== Lung proteome of C57BL/6 mice at 3, 12 and 24 months of age ==

Whole lungs from young (3 months), middle-aged (12 months) and old (24 months) C57BL/6 mice were homogenized. Proteins were extracted in sequential steps of increasing detergent stringency, so that insoluble extracellular matrix is recovered alongside soluble proteins, and each fraction was analysed by label-free mass spectrometry. Aging of the lung involves remodelling of the extracellular matrix and low-grade inflammation, which raises susceptibility to chronic lung disease.

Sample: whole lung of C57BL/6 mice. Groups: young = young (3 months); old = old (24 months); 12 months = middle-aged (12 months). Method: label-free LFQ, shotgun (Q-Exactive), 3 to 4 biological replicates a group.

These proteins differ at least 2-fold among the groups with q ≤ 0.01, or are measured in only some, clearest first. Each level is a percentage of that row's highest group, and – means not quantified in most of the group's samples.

Q08AU9 (UPF0450 protein C17orf58 homolog): young = 23, old = 100, 12 months = 78; Frem1 (FRAS1-related extracellular matrix protein 1): young = 100, old = –, 12 months = 28; Adss2 (Adenylosuccinate synthetase isozyme 2): young = 34, old = 100, 12 months = 39; Col14a1 (Collagen alpha-1(XIV) chain): young = 100, old = 36, 12 months = 67; Flt1 (Vascular endothelial growth factor receptor 1): young = 44, old = 100, 12 months = 89; Lama2 (Laminin subunit alpha-2): young = 100, old = 43, 12 months = 65.

The FRAS1-related matrix protein Frem1, a Fraser syndrome complex component, and collagen XIV are highest in young lungs and lower in old ones, with Frem1 not detected in the old group; laminin alpha-2 follows the same trend.